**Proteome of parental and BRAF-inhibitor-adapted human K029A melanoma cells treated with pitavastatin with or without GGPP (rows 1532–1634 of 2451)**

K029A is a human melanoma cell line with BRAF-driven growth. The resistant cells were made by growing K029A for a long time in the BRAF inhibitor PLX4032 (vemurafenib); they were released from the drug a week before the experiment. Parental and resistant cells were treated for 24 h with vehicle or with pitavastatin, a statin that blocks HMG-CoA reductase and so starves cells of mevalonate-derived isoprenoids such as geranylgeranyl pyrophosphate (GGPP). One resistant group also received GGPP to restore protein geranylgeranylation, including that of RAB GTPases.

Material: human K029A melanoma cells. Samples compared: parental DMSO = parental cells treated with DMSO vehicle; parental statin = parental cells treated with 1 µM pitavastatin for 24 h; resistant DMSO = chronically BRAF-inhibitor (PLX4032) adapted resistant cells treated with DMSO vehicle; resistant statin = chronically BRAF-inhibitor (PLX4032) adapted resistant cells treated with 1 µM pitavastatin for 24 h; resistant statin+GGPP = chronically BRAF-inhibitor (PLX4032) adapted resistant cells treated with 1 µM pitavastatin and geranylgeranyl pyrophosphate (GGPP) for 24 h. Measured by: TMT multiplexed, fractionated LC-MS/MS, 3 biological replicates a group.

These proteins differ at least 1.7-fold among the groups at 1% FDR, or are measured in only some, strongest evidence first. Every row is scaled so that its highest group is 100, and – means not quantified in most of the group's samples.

MYO1C (Unconventional myosin-Ic) [O00159]: parental DMSO = 49, parental statin = 51, resistant DMSO = 79, resistant statin = 100, resistant statin+GGPP = 86; POU2F1 (POU domain, class 2, transcription factor 1) [P14859]: parental DMSO = 46, parental statin = 46, resistant DMSO = 100, resistant statin = 97, resistant statin+GGPP = 100; IFRD1 (Interferon-related developmental regulator 1) [O00458]: parental DMSO = 88, parental statin = 100, resistant DMSO = 39, resistant statin = 67, resistant statin+GGPP = 54; NAP1L4 (Nucleosome assembly protein 1-like 4) [Q99733]: parental DMSO = 95, parental statin = 100, resistant DMSO = 47, resistant statin = 62, resistant statin+GGPP = 68; ARHGEF11 (Rho guanine nucleotide exchange factor 11) [O15085]: parental DMSO = 100, parental statin = 99, resistant DMSO = 49, resistant statin = 62, resistant statin+GGPP = 54; MYO1E (Unconventional myosin-Ie) [Q12965]: parental DMSO = 50, parental statin = 48, resistant DMSO = 72, resistant statin = 100, resistant statin+GGPP = 69; LHFPL2 (LHFPL tetraspan subfamily member 2 protein) [Q6ZUX7]: parental DMSO = 34, parental statin = 44, resistant DMSO = 55, resistant statin = 100, resistant statin+GGPP = 45; HIBADH (3-hydroxyisobutyrate dehydrogenase, mitochondrial) [P31937]: parental DMSO = 100, parental statin = 99, resistant DMSO = 50, resistant statin = 55, resistant statin+GGPP = 49; ATAD2 (ATPase family AAA domain-containing protein 2) [Q6PL18]: parental DMSO = 96, parental statin = 100, resistant DMSO = 76, resistant statin = 47, resistant statin+GGPP = 72; LIG4 (DNA ligase 4) [P49917]: parental DMSO = 49, parental statin = 50, resistant DMSO = 92, resistant statin = 100, resistant statin+GGPP = 93; PCYT1A (Choline-phosphate cytidylyltransferase A) [C9JEJ2]: parental DMSO = 95, parental statin = 100, resistant DMSO = 50, resistant statin = 59, resistant statin+GGPP = 50; PPP1R13L (RelA-associated inhibitor) [Q8WUF5]: parental DMSO = 40, parental statin = 41, resistant DMSO = 100, resistant statin = 81, resistant statin+GGPP = 87; PTTG2 (Securin-2) [Q9NZH5]: parental DMSO = 99, parental statin = 84, resistant DMSO = 100, resistant statin = 39, resistant statin+GGPP = 94; SMARCAD1 (SWI/SNF-related matrix-associated actin-dependent regulator of chromatin subfamily A containing DEAD/H box 1) [Q9H4L7]: parental DMSO = 50, parental statin = 52, resistant DMSO = 100, resistant statin = 97, resistant statin+GGPP = 97; OAT (Ornithine aminotransferase, mitochondrial) [P04181]: parental DMSO = 93, parental statin = 100, resistant DMSO = 52, resistant statin = 55, resistant statin+GGPP = 50; JARID2 (Protein Jumonji) [Q92833]: parental DMSO = 96, parental statin = 100, resistant DMSO = 49, resistant statin = 56, resistant statin+GGPP = 48; AEN (Apoptosis-enhancing nuclease) [Q8WTP8]: parental DMSO = 75, parental statin = 73, resistant DMSO = 100, resistant statin = 43, resistant statin+GGPP = 89; ABLIM1 (Actin-binding LIM protein 1) [A0A3B3IS55]: parental DMSO = 46, parental statin = 52, resistant DMSO = 98, resistant statin = 87, resistant statin+GGPP = 100; M6PR (Cation-dependent mannose-6-phosphate receptor) [P20645]: parental DMSO = 94, parental statin = 100, resistant DMSO = 53, resistant statin = 50, resistant statin+GGPP = 54; DNASE2 (Deoxyribonuclease-2-alpha) [O00115]: parental DMSO = 100, parental statin = 94, resistant DMSO = 47, resistant statin = 53, resistant statin+GGPP = 44.
SLC16A3 (Monocarboxylate transporter 4) [O15427]: parental DMSO = 88, parental statin = 100, resistant DMSO = 49, resistant statin = 55, resistant statin+GGPP = 51; BOD1L1 (Biorientation of chromosomes in cell division protein 1-like 1) [Q8NFC6]: parental DMSO = 51, parental statin = 50, resistant DMSO = 96, resistant statin = 100, resistant statin+GGPP = 94; KLC3 (Kinesin light chain 3) [Q6P597]: parental DMSO = 100, parental statin = 93, resistant DMSO = 39, resistant statin = 48, resistant statin+GGPP = 39; ZDHHC6 (Palmitoyltransferase ZDHHC6) [Q9H6R6]: parental DMSO = 91, parental statin = 100, resistant DMSO = 36, resistant statin = 41, resistant statin+GGPP = 35; TMEM63B (Mechanosensitive cation channel TMEM63B) [Q5T3F8]: parental DMSO = 89, parental statin = 100, resistant DMSO = 43, resistant statin = 49, resistant statin+GGPP = 42; USP32 (Ubiquitin carboxyl-terminal hydrolase 32) [Q8NFA0]: parental DMSO = 97, parental statin = 100, resistant DMSO = 51, resistant statin = 51, resistant statin+GGPP = 52; F11R (Junctional adhesion molecule A) [Q9Y624]: parental DMSO = 78, parental statin = 100, resistant DMSO = 39, resistant statin = 75, resistant statin+GGPP = 41; ARFGEF2 (Brefeldin A-inhibited guanine nucleotide-exchange protein 2) [Q9Y6D5]: parental DMSO = 100, parental statin = 100, resistant DMSO = 50, resistant statin = 60, resistant statin+GGPP = 55; CHEK2 (Serine/threonine-protein kinase Chk2) [O96017]: parental DMSO = 100, parental statin = 96, resistant DMSO = 56, resistant statin = 50, resistant statin+GGPP = 56; TBCEL (Tubulin-specific chaperone cofactor E-like protein) [Q5QJ74]: parental DMSO = 51, parental statin = 50, resistant DMSO = 96, resistant statin = 100, resistant statin+GGPP = 85; UGGT1 (UDP-glucose:glycoprotein glucosyltransferase 1) [Q9NYU2]: parental DMSO = 97, parental statin = 100, resistant DMSO = 50, resistant statin = 60, resistant statin+GGPP = 53; TXNL4B (Thioredoxin-like protein 4B) [Q9NX01]: parental DMSO = 49, parental statin = 47, resistant DMSO = 100, resistant statin = 75, resistant statin+GGPP = 95; KNSTRN (Small kinetochore-associated protein) [Q9Y448]: parental DMSO = 63, parental statin = 60, resistant DMSO = 100, resistant statin = 49, resistant statin+GGPP = 94; SIK3 (Serine/threonine-protein kinase SIK3) [H0Y4E8]: parental DMSO = 51, parental statin = 46, resistant DMSO = 99, resistant statin = 92, resistant statin+GGPP = 100; SLC52A2 (Solute carrier family 52, riboflavin transporter, member 2) [Q9HAB3]: parental DMSO = 39, parental statin = 41, resistant DMSO = 69, resistant statin = 100, resistant statin+GGPP = 74; AFG3L2 (Mitochondrial inner membrane m-AAA protease component AFG3L2) [Q9Y4W6]: parental DMSO = 94, parental statin = 100, resistant DMSO = 50, resistant statin = 53, resistant statin+GGPP = 53; CBX5 (Chromobox protein homolog 5) [P45973]: parental DMSO = 52, parental statin = 51, resistant DMSO = 98, resistant statin = 100, resistant statin+GGPP = 96; HPS5 (BLOC-2 complex member HPS5) [Q9UPZ3]: parental DMSO = 100, parental statin = 95, resistant DMSO = 50, resistant statin = 54, resistant statin+GGPP = 52; FXN (Frataxin, mitochondrial) [Q16595]: parental DMSO = 97, parental statin = 100, resistant DMSO = 44, resistant statin = 54, resistant statin+GGPP = 53; CENATAC (Centrosomal AT-AC splicing factor) [Q86UT8]: parental DMSO = 44, parental statin = 46, resistant DMSO = 100, resistant statin = 86, resistant statin+GGPP = 100.
LACTB (Serine beta-lactamase-like protein LACTB, mitochondrial) [P83111]: parental DMSO = 97, parental statin = 100, resistant DMSO = 49, resistant statin = 56, resistant statin+GGPP = 46; LDB1 (LIM domain-binding protein 1) [Q86U70]: parental DMSO = 43, parental statin = 50, resistant DMSO = 100, resistant statin = 84, resistant statin+GGPP = 93; TFB2M (Dimethyladenosine transferase 2, mitochondrial) [Q9H5Q4]: parental DMSO = 51, parental statin = 52, resistant DMSO = 100, resistant statin = 97, resistant statin+GGPP = 98; GRN (Progranulin) [P28799]: parental DMSO = 81, parental statin = 89, resistant DMSO = 46, resistant statin = 100, resistant statin+GGPP = 45; ACSL3 (Fatty acid CoA ligase Acsl3) [O95573]: parental DMSO = 92, parental statin = 100, resistant DMSO = 50, resistant statin = 64, resistant statin+GGPP = 50; ABCB8 (Mitochondrial potassium channel ATP-binding subunit) [Q9NUT2]: parental DMSO = 99, parental statin = 100, resistant DMSO = 50, resistant statin = 52, resistant statin+GGPP = 52; PDIA3 (Protein disulfide-isomerase A3) [P30101]: parental DMSO = 99, parental statin = 100, resistant DMSO = 53, resistant statin = 58, resistant statin+GGPP = 51; RBM12B (RNA-binding protein 12B) [Q8IXT5]: parental DMSO = 50, parental statin = 56, resistant DMSO = 97, resistant statin = 100, resistant statin+GGPP = 94; UBE2T (Ubiquitin-conjugating enzyme E2 T) [Q9NPD8]: parental DMSO = 73, parental statin = 69, resistant DMSO = 100, resistant statin = 48, resistant statin+GGPP = 87; KIF20A (Kinesin-like protein KIF20A) [O95235]: parental DMSO = 68, parental statin = 65, resistant DMSO = 88, resistant statin = 48, resistant statin+GGPP = 100; HLA-C (HLA class I histocompatibility antigen, C alpha chain) [P10321]: parental DMSO = 92, parental statin = 100, resistant DMSO = 50, resistant statin = 77, resistant statin+GGPP = 51; KIF21A (Kinesin-like protein KIF21A) [Q7Z4S6]: parental DMSO = 97, parental statin = 100, resistant DMSO = 51, resistant statin = 51, resistant statin+GGPP = 55; PDAP1 (28 kDa heat- and acid-stable phosphoprotein) [Q13442]: parental DMSO = 52, parental statin = 51, resistant DMSO = 100, resistant statin = 89, resistant statin+GGPP = 98; CHURC1-FNTB (Protein farnesyltransferase subunit beta) [B4DL54]: parental DMSO = 100, parental statin = 97, resistant DMSO = 51, resistant statin = 51, resistant statin+GGPP = 52; ROBO1 (Roundabout homolog 1) [Q9Y6N7]: parental DMSO = 48, parental statin = 53, resistant DMSO = 78, resistant statin = 100, resistant statin+GGPP = 72; TSNAX (Translin-associated protein X) [Q99598]: parental DMSO = 100, parental statin = 98, resistant DMSO = 62, resistant statin = 51, resistant statin+GGPP = 52; DIS3 (Exosome complex exonuclease RRP44) [Q9Y2L1]: parental DMSO = 51, parental statin = 51, resistant DMSO = 94, resistant statin = 100, resistant statin+GGPP = 100; COA7 (Cytochrome c oxidase assembly factor 7) [Q96BR5]: parental DMSO = 51, parental statin = 51, resistant DMSO = 94, resistant statin = 90, resistant statin+GGPP = 100; EXD2 (Exonuclease 3'-5' domain-containing protein 2) [Q9NVH0]: parental DMSO = 94, parental statin = 100, resistant DMSO = 44, resistant statin = 60, resistant statin+GGPP = 46; AP3D1 (AP-3 complex subunit delta-1) [O14617]: parental DMSO = 100, parental statin = 98, resistant DMSO = 51, resistant statin = 53, resistant statin+GGPP = 53.
GMPPA (Mannose-1-phosphate guanylyltransferase regulatory subunit alpha) [Q96IJ6]: parental DMSO = 100, parental statin = 97, resistant DMSO = 51, resistant statin = 58, resistant statin+GGPP = 52; SKA1 (SKA complex subunit 1) [Q96BD8]: parental DMSO = 100, parental statin = 95, resistant DMSO = 90, resistant statin = 49, resistant statin+GGPP = 84; POGLUT2 (Protein O-glucosyltransferase 2) [Q6UW63]: parental DMSO = 52, parental statin = 52, resistant DMSO = 100, resistant statin = 100, resistant statin+GGPP = 98; TMEM237 (Transmembrane protein 237) [Q96Q45]: parental DMSO = 99, parental statin = 100, resistant DMSO = 48, resistant statin = 50, resistant statin+GGPP = 50; NEU1 (Sialidase-1) [Q99519]: parental DMSO = 91, parental statin = 100, resistant DMSO = 59, resistant statin = 43, resistant statin+GGPP = 33; HERPUD1 (Homocysteine-responsive endoplasmic reticulum-resident ubiquitin-like domain member 1 protein) [Q15011]: parental DMSO = 40, parental statin = 44, resistant DMSO = 48, resistant statin = 100, resistant statin+GGPP = 60; SMAP (Small acidic protein) [O00193]: parental DMSO = 100, parental statin = 96, resistant DMSO = 49, resistant statin = 47, resistant statin+GGPP = 51; WDR70 (WD repeat-containing protein 70) [Q9NW82]: parental DMSO = 51, parental statin = 52, resistant DMSO = 96, resistant statin = 100, resistant statin+GGPP = 100; MAP3K20 (Mitogen-activated protein kinase kinase kinase 20) [Q9NYL2]: parental DMSO = 100, parental statin = 95, resistant DMSO = 52, resistant statin = 47, resistant statin+GGPP = 53; TRIM41 (E3 ubiquitin-protein ligase TRIM41) [Q8WV44]: parental DMSO = 48, parental statin = 50, resistant DMSO = 86, resistant statin = 100, resistant statin+GGPP = 93; CRKL (Crk-like protein) [P46109]: parental DMSO = 100, parental statin = 98, resistant DMSO = 55, resistant statin = 51, resistant statin+GGPP = 51; PDE8A (High affinity cAMP-specific and IBMX-insensitive 3',5'-cyclic phosphodiesterase 8A) [O60658]: parental DMSO = 100, parental statin = 100, resistant DMSO = 47, resistant statin = 52, resistant statin+GGPP = 48; FNDC3B (Fibronectin type III domain-containing protein 3B) [Q53EP0]: parental DMSO = 51, parental statin = 50, resistant DMSO = 82, resistant statin = 100, resistant statin+GGPP = 75; ACOX3 (Peroxisomal acyl-coenzyme A oxidase 3) [O15254]: parental DMSO = 54, parental statin = 51, resistant DMSO = 86, resistant statin = 100, resistant statin+GGPP = 97; NAA15 (N-alpha-acetyltransferase 15, NatA auxiliary subunit) [Q9BXJ9]: parental DMSO = 52, parental statin = 51, resistant DMSO = 94, resistant statin = 87, resistant statin+GGPP = 100; NSD2 (Histone-lysine N-methyltransferase NSD2) [O96028]: parental DMSO = 51, parental statin = 51, resistant DMSO = 94, resistant statin = 81, resistant statin+GGPP = 100; SEC62 (Translocation protein SEC62) [Q99442]: parental DMSO = 98, parental statin = 100, resistant DMSO = 51, resistant statin = 59, resistant statin+GGPP = 52; CYFIP2 (Cytoplasmic FMR1-interacting protein 2) [Q96F07]: parental DMSO = 100, parental statin = 96, resistant DMSO = 50, resistant statin = 57, resistant statin+GGPP = 58; BAG2 (BAG family molecular chaperone regulator 2) [O95816]: parental DMSO = 97, parental statin = 100, resistant DMSO = 56, resistant statin = 51, resistant statin+GGPP = 52; DLGAP5 (Disks large-associated protein 5) [Q15398]: parental DMSO = 76, parental statin = 70, resistant DMSO = 99, resistant statin = 49, resistant statin+GGPP = 100.
PAPOLA (Poly(A) polymerase alpha) [P51003]: parental DMSO = 51, parental statin = 51, resistant DMSO = 100, resistant statin = 91, resistant statin+GGPP = 93; SIRT2 (NAD-dependent protein deacetylase sirtuin-2) [Q8IXJ6]: parental DMSO = 100, parental statin = 96, resistant DMSO = 52, resistant statin = 54, resistant statin+GGPP = 51; TTC19 (Tetratricopeptide repeat protein 19, mitochondrial) [Q6DKK2]: parental DMSO = 48, parental statin = 49, resistant DMSO = 83, resistant statin = 100, resistant statin+GGPP = 84; KIF2C (Kinesin-like protein KIF2C) [Q99661]: parental DMSO = 100, parental statin = 96, resistant DMSO = 97, resistant statin = 49, resistant statin+GGPP = 97; RAB43 (Ras-related protein Rab-43) [Q86YS6]: parental DMSO = 98, parental statin = 100, resistant DMSO = 50, resistant statin = 63, resistant statin+GGPP = 52; RPLP2 (Large ribosomal subunit protein P2) [P05387]: parental DMSO = 60, parental statin = 64, resistant DMSO = 48, resistant statin = 69, resistant statin+GGPP = 100; ZMIZ1 (Zinc finger MIZ domain-containing protein 1) [Q9ULJ6]: parental DMSO = 51, parental statin = 50, resistant DMSO = 91, resistant statin = 100, resistant statin+GGPP = 87; DUS2 (tRNA-dihydrouridine(20) synthase [NAD(P)+]-like) [Q9NX74]: parental DMSO = 47, parental statin = 49, resistant DMSO = 96, resistant statin = 84, resistant statin+GGPP = 100; ANKLE2 (Ankyrin repeat and LEM domain-containing protein 2) [Q86XL3]: parental DMSO = 96, parental statin = 100, resistant DMSO = 51, resistant statin = 53, resistant statin+GGPP = 55; RAB4A (Ras-related protein Rab-4A) [P20338]: parental DMSO = 100, parental statin = 88, resistant DMSO = 48, resistant statin = 51, resistant statin+GGPP = 51; RAD50 (DNA repair protein RAD50) [Q92878]: parental DMSO = 51, parental statin = 55, resistant DMSO = 93, resistant statin = 100, resistant statin+GGPP = 96; SRCAP (Helicase SRCAP) [Q6ZRS2]: parental DMSO = 51, parental statin = 52, resistant DMSO = 100, resistant statin = 94, resistant statin+GGPP = 89; FBXW5 (F-box/WD repeat-containing protein 5) [Q969U6]: parental DMSO = 99, parental statin = 100, resistant DMSO = 46, resistant statin = 49, resistant statin+GGPP = 49; EIF2B5 (Translation initiation factor eIF-2B subunit epsilon) [A0A3B3IUB1]: parental DMSO = 100, parental statin = 96, resistant DMSO = 51, resistant statin = 54, resistant statin+GGPP = 56; AVEN (Cell death regulator Aven) [Q9NQS1]: parental DMSO = 55, parental statin = 51, resistant DMSO = 99, resistant statin = 91, resistant statin+GGPP = 100; MYO10 (Unconventional myosin-X) [A0A0A0MQX1]: parental DMSO = 100, parental statin = 94, resistant DMSO = 43, resistant statin = 50, resistant statin+GGPP = 48; NUP50 (Nuclear pore complex protein Nup50) [Q9UKX7]: parental DMSO = 97, parental statin = 100, resistant DMSO = 53, resistant statin = 53, resistant statin+GGPP = 52; TOR1A (Torsin-1A) [O14656]: parental DMSO = 46, parental statin = 43, resistant DMSO = 93, resistant statin = 100, resistant statin+GGPP = 87; RPP25L (Ribonuclease P protein subunit p25-like protein) [Q8N5L8]: parental DMSO = 100, parental statin = 95, resistant DMSO = 61, resistant statin = 51, resistant statin+GGPP = 54; NAA10 (N-alpha-acetyltransferase 10) [P41227]: parental DMSO = 51, parental statin = 51, resistant DMSO = 100, resistant statin = 83, resistant statin+GGPP = 96.
APEH (Acylamino-acid-releasing enzyme) [C9JIF9]: parental DMSO = 100, parental statin = 100, resistant DMSO = 53, resistant statin = 56, resistant statin+GGPP = 52; REL (Proto-oncogene c-Rel) [Q04864]: parental DMSO = 100, parental statin = 97, resistant DMSO = 50, resistant statin = 59, resistant statin+GGPP = 54; NME3 (Nucleoside diphosphate kinase 3) [Q13232]: parental DMSO = 100, parental statin = 100, resistant DMSO = 48, resistant statin = 55, resistant statin+GGPP = 40.